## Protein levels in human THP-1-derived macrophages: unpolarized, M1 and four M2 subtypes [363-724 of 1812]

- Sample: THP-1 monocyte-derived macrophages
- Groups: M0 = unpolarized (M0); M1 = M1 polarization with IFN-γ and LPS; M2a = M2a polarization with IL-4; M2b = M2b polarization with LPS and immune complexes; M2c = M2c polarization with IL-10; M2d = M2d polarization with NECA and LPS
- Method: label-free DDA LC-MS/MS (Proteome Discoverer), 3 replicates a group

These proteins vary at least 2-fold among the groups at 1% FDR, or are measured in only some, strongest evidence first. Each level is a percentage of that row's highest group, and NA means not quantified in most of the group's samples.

gene,M0,M1,M2a,M2b,M2c,M2d
MFSD1,100,14,44,31,63,26
ARHGAP25,9,88,100,22,94,49
MCRIP2,100,15,34,10,13,NA
QTRT1,100,NA,20,7,22,21
SMAD2,100,7,32,25,60,18
IFI44,84,100,NA,6,93,76
NRP1,23,71,52,100,45,91
PSMB10,38,100,44,23,36,30
ACAD9,75,30,100,55,51,76
PM20D2,100,7,NA,6,NA,NA
GDI1,32,91,83,98,94,100
RRAD,6,74,NA,100,NA,56
TIMM8B,85,12,100,38,75,30
MCEMP1,100,NA,40,11,8,18
IFI35,31,100,22,43,38,37
TSPO,25,27,82,75,100,86
SAMD9,31,100,12,9,15,20
NELFE,100,14,39,17,52,17
GLS,32,94,100,84,85,78
GLIPR1,7,30,100,33,95,11
BST2,100,30,21,4,11,NA
RRP15,100,16,38,24,31,20
CHURC1,92,91,NA,85,15,100
PELP1,100,50,46,41,16,30
RALA,17,100,18,47,15,43
MFSD2A,100,18,7,13,9,32
PACSIN2,66,39,100,44,78,36
TTC39B,16,84,100,50,66,79
FLII,35,85,59,69,86,100
SAMHD1,100,66,45,38,37,38
CNDP2,26,100,59,40,71,36
MICAL1,100,50,31,52,35,48
JMJD6,19,40,49,100,44,77
ASS1,35,100,68,76,64,80
ADA,9,100,6,35,7,29
ATP13A3,16,40,51,100,23,72
SLC27A4,39,16,100,25,70,33
BCL2,11,100,NA,12,15,18
FN1,31,19,100,82,20,85
NMI,30,100,15,26,20,23
CRIP1,100,43,30,40,21,45
JUNB,8,100,NA,45,NA,57
TPP1,54,30,71,100,86,83
EMILIN2,6,13,8,100,8,68
FAR2,34,15,100,21,26,28
HK1,33,85,68,100,77,85
TUBB3,9,16,71,49,100,52
TPM2,44,7,100,10,39,9
COL6A1,27,15,100,27,29,26
RGCC,36,13,100,29,75,27
SDE2,100,8,7,64,56,61
GABPA,100,40,13,26,19,35
SH2B3,12,13,11,100,8,94
DEGS1,30,84,60,84,98,100
CD74,29,100,9,NA,10,NA
ELP3,100,21,69,12,62,26
IRF5,43,100,19,17,16,25
MEF2D,100,23,26,25,27,46
FUNDC2,13,100,46,72,72,62
RPS6KA1,74,33,97,95,90,100
CRLF3,11,25,24,100,90,95
DNASE2,100,15,37,22,35,19
GPR84,NA,29,NA,76,16,100
UBL5,77,22,100,73,89,59
H1-10,53,100,24,33,32,52
ALCAM,55,31,100,77,54,91
ERGIC1,15,31,47,70,83,100
NDUFB8,100,18,30,14,13,17
NT5E,20,14,36,100,10,96
ENG,35,21,55,100,69,83
CCDC88C,12,NA,85,91,75,100
UBE4B,35,100,24,7,32,15
IRGQ,32,47,50,100,44,80
B2M,26,100,30,23,28,22
GTF2B,65,100,30,10,9,14
NR3C1,19,60,35,48,49,100
GPATCH4,25,49,96,58,100,84
C1orf198,5,7,NA,63,28,100
THEM6,40,NA,13,7,100,44
NDUFS7,100,10,20,30,27,35
PLBD2,100,11,16,98,42,70
FLNB,44,51,100,39,59,36
LAIR1,100,65,14,56,7,32
PEX19,65,100,49,9,40,32
NASP,100,42,38,34,38,33
PTGS1,21,11,100,23,98,18
RPRD2,100,26,85,14,55,17
S100A4,35,80,82,53,100,68
SENP3,100,31,37,37,73,18
IQGAP2,25,100,29,44,13,42
CCR1,100,63,46,18,100,59
TMEM59,100,11,NA,NA,20,11
P2RX7,3,100,NA,12,11,7
ANXA1,37,49,100,45,54,37
SPN,27,32,100,23,29,9
CYP51A1,100,28,14,NA,8,15
MSH2,100,49,55,12,63,47
ANXA3,63,100,57,63,11,17
IGFBP3,100,36,47,43,57,30
SUMO2,100,34,33,24,37,26
IRF2BPL,8,58,NA,66,26,100
ECM1,59,3,100,61,99,67
RPS3A,30,86,65,80,88,100
SPART,100,55,41,20,26,21
ATG4B,40,8,100,33,65,28
CD47,28,100,59,41,43,34
BCKDHB,6,87,64,100,12,24
MAP2K1,28,71,73,85,65,100
BET1,58,76,21,82,8,100
TYMS,NA,7,36,NA,100,NA
HLA-E,11,100,11,23,33,35
BCAT1,31,99,77,95,69,100
ADGRE5,31,100,44,31,43,37
RDH10,8,8,100,31,37,14
ACAT1,100,38,30,36,42,40
MGAT2,100,58,67,18,71,19
OS9,35,15,100,51,56,32
PBRM1,100,9,97,15,18,30
ELL,19,3,62,83,58,100
DHTKD1,8,11,44,96,95,100
ANXA7,32,100,76,100,78,96
DPYD,100,14,81,NA,73,17
DHRS7,13,31,67,32,100,50
ASMTL,18,93,45,78,49,100
SLAMF8,18,53,85,100,91,83
GLUL,60,100,35,67,38,28
PPIF,23,49,39,100,34,84
STAU2,100,NA,15,8,NA,NA
ALOX5AP,100,39,24,73,22,92
POU2F2,27,56,7,70,46,100
EIF3L,35,39,82,100,86,93
RAB11FIP1,26,57,84,100,32,61
RAB24,14,100,15,19,8,17
IRF2BP2,46,52,18,100,26,86
NDUFA5,100,24,47,44,39,36
LAT2,100,53,85,28,78,44
CARD6,100,84,NA,13,10,21
RRAS,4,55,49,40,61,100
SMARCD2,100,30,27,30,22,40
POLDIP3,30,26,100,83,92,74
TMEM30A,54,8,43,28,100,52
IRAG2,100,24,63,16,39,22
PLEKHO1,19,100,54,47,38,35
PARP14,19,100,16,12,33,15
RIOX1,12,3,NA,NA,100,74
LASP1,37,56,100,60,89,66
STX12,35,88,92,100,82,78
ATP2C1,23,NA,6,100,19,28
EIF2AK2,37,100,75,70,69,61
SLFN11,100,19,11,12,9,8
MGLL,3,25,12,85,15,100
OXA1L,82,23,99,75,100,74
BASP1,31,93,46,93,49,100
RELB,8,100,19,79,17,63
HEATR1,34,100,24,22,23,25
SLC35B2,100,39,36,36,72,13
AKR1B1,35,39,50,100,32,55
PC,18,34,64,100,96,55
ASPH,59,22,57,84,100,85
CPNE2,100,19,45,35,97,47
OSBPL3,14,9,23,4,100,33
SLC7A1,100,17,33,19,26,11
ACBD5,91,100,32,18,30,17
FCRLA,NA,NA,100,33,12,NA
FSCN1,42,68,100,77,90,79
CCDC9,17,25,13,11,34,100
CASP7,27,100,54,27,22,31
AKAP13,15,46,18,59,22,100
PLA2G15,39,5,41,23,100,17
HLA-C,62,100,46,34,34,29
SVIL,NA,NA,12,55,100,19
MAP1S,30,40,64,100,73,98
TBC1D2,100,15,94,10,20,27
GLA,55,26,40,52,28,100
GALM,100,59,86,29,55,19
CENPB,100,6,NA,54,11,NA
NDUFV1,100,23,47,35,44,39
FUCA1,28,NA,15,79,32,100
SUN2,100,55,35,34,59,57
AAAS,47,24,25,94,30,100
ZBTB21,12,100,55,30,51,42
CYCS,54,86,37,73,68,100
NCDN,20,61,39,50,49,100
ARAF,100,8,15,19,21,12
PLEKHO2,30,88,61,100,60,79
TCEA1,100,59,28,43,34,42
LMNA,39,72,71,83,100,81
LMF2,15,9,12,26,100,47
RBPJ,100,39,58,55,18,38
TARS2,100,21,85,25,20,12
EIF4E2,16,15,100,67,99,92
IKBIP,100,16,33,45,8,8
GLRX,20,60,25,56,26,100
EDEM3,62,7,38,82,73,100
CD2AP,25,97,77,60,97,100
SYNJ2,14,14,100,36,56,48
FEN1,100,46,38,33,44,33
HIGD1A,35,57,100,72,9,35
PKM,43,78,78,100,80,86
OAS2,18,100,15,17,8,15
ITGAX,26,24,100,51,82,73
PTPRJ,45,56,21,83,41,100
RHOG,59,89,33,100,55,94
INTS7,100,22,29,20,55,7
NEK6,39,60,100,15,56,18
PARP10,31,100,83,21,50,7
CHERP,29,42,100,93,97,96
PINLYP,24,29,46,100,45,11
SYVN1,45,27,12,65,100,74
ATG2A,100,44,46,39,50,25
MYLK,10,12,51,100,49,54
ARMC9,10,NA,21,100,57,40
TFRC,35,6,65,100,48,80
DHX58,18,100,24,21,11,14
PARVB,4,NA,26,100,NA,45
CBR3,14,24,100,17,25,10
UHRF1,100,84,77,12,61,29
SH3BGRL3,42,53,100,68,92,59
REEP5,26,32,100,47,60,48
ITPRIP,27,46,25,55,20,100
RCSD1,100,71,28,35,20,49
SESN2,30,100,9,17,31,13
RETREG3,18,100,61,71,62,58
TLE4,70,10,NA,14,100,89
TAB2,24,100,65,10,43,66
GNPDA1,36,100,74,77,85,66
TLN1,44,63,90,100,81,79
SLC29A1,100,81,32,47,34,22
NF1,100,31,19,19,11,28
ENPP4,38,12,80,100,84,74
PXK,100,27,16,28,9,12
RPS27A,62,100,42,87,76,95
LRCH4,28,96,82,74,72,100
TAPT1,NA,12,79,62,56,100
IGF2R,68,30,72,92,86,100
VHL,100,10,55,57,19,68
MMP1,18,14,9,21,13,100
MAP2K2,30,72,51,73,61,100
COQ8A,97,18,55,35,100,27
SLC3A2,57,70,42,89,44,100
SNX12,100,87,42,40,46,37
VMP1,20,60,100,84,100,68
CNBP,100,38,29,37,33,58
ELOVL1,23,48,100,70,83,75
ELMO1,23,77,67,100,86,61
GNS,66,39,85,77,100,74
RSRC2,100,NA,NA,NA,13,17
PECAM1,100,31,54,55,36,52
PICALM,36,68,100,64,90,66
OPLAH,71,33,100,51,43,76
UNC119,19,72,32,68,37,100
TRIM36,NA,14,88,60,88,100
TBL2,68,25,100,67,67,37
TSR2,15,99,99,100,92,99
TPST1,17,37,92,95,100,74
FAM107B,100,89,33,41,46,49
SCRN3,8,24,55,100,75,41
NUP210,100,52,51,34,52,41
MAFF,19,100,17,37,12,40
HGSNAT,60,20,40,45,100,69
EHD4,58,32,77,36,100,32
BCL10,40,39,14,50,17,100
GALE,100,26,84,43,84,32
TOP3A,22,97,99,89,89,100
SMC2,100,29,11,15,17,16
CSDE1,76,39,99,99,78,100
DNMT1,100,23,55,60,56,47
PLCB2,53,44,100,31,60,21
NT5DC2,56,31,51,81,100,30
APLP2,100,20,30,38,28,20
THBS1,11,5,8,100,4,19
MCFD2,82,40,42,34,100,21
FIS1,34,33,94,79,100,84
CCDC12,72,19,18,100,7,13
SNX8,19,57,85,83,98,100
ARAP1,19,79,45,72,60,100
MGST3,33,100,39,57,86,76
LBR,100,41,57,38,69,35
NDUFAF3,100,16,NA,16,42,41
ARHGEF11,73,100,10,21,8,15
PPP2R5C,27,24,21,11,15,100
GPX7,100,30,19,31,23,21
CALU,100,33,90,87,100,82
CDC37L1,8,NA,NA,100,NA,58
VTI1A,6,5,81,78,100,11
WAC,8,28,NA,28,100,43
NDUFB9,100,24,48,48,47,48
TMSB10,NA,100,87,24,57,89
ETHE1,29,100,89,88,79,82
ETNK1,35,8,53,82,97,100
FTL,33,72,18,100,43,64
TMF1,100,91,51,39,10,20
HSPA1B,42,87,60,90,54,100
RGL2,8,43,NA,100,78,14
CCDC137,38,NA,5,32,100,71
DOK3,27,27,43,100,35,80
ANAPC1,70,78,100,12,49,19
NDUFS2,100,26,60,49,58,55
ACVR2A,10,NA,NA,NA,100,NA
NDRG3,34,17,61,23,100,44
CA2,40,100,74,67,71,79
NDUFS4,100,NA,25,12,20,13
AIFM2,27,57,32,100,19,66
BPGM,100,38,NA,44,NA,15
SSRP1,100,46,51,40,49,35
ATP1B1,24,76,100,69,85,72
TSC22D2,27,41,100,40,89,38
CTSH,15,32,25,100,22,62
ADD2,100,15,15,17,14,16
BAZ1A,100,77,31,37,15,35
CLYBL,NA,7,NA,NA,100,NA
ADGRL3,14,59,100,27,90,41
EPHX1,41,100,55,74,70,75
RASAL3,12,20,20,32,100,34
USE1,20,100,58,79,61,92
ZNF512,100,42,10,36,15,62
RAB8B,41,66,27,65,60,100
NAA35,20,5,100,5,19,33
QSOX1,44,11,100,84,32,77
NAGK,31,100,31,47,52,48
NUMA1,100,29,37,27,39,22
HSPA4L,100,55,34,15,38,24
NDUFAF4,100,17,49,50,50,20
ALG3,100,19,68,22,80,20
MAVS,57,17,42,83,100,74
SEC14L2,17,12,100,44,77,30
GNG11,27,70,54,70,63,100
EIF5,35,65,100,72,70,75
STK26,39,83,50,100,37,100
CD63,89,59,39,39,100,45
IL36G,NA,NA,NA,10,NA,100
SPINT1,11,NA,100,NA,27,NA
RAB7B,28,58,60,99,100,46
BPNT2,93,12,100,57,93,90
P4HA2,100,20,8,NA,NA,29
STAT3,58,100,60,35,81,37
TNIK,5,67,66,100,58,65
FHL1,70,22,82,13,100,16
UBR2,100,22,33,23,6,48
VAMP8,100,26,57,24,40,17
AGO2,32,69,36,61,54,100
RRP7A,100,14,29,24,24,58
FHL3,71,34,100,25,51,17
GPNMB,59,46,91,42,100,28
DROSHA,31,100,68,61,62,57
MTHFD1,63,57,100,44,59,45
ERO1A,40,100,46,69,61,75
PNPO,86,50,100,36,43,27
CKAP4,36,100,43,61,40,59
GTSF1,100,14,55,64,66,56
H1-3,100,67,42,39,47,55
NOL11,100,11,50,60,47,39
CREG1,100,21,24,99,21,84
OAT,51,30,51,100,70,82
PDP1,17,82,32,95,72,100
CHM,18,100,79,78,67,87
SPAG9,43,100,73,68,63,64
CLEC11A,100,22,69,41,86,58
HMGA2,NA,NA,8,53,76,100
CGGBP1,100,9,10,14,15,11
PTPN6,48,100,78,95,69,90
TRIP10,30,84,43,100,54,97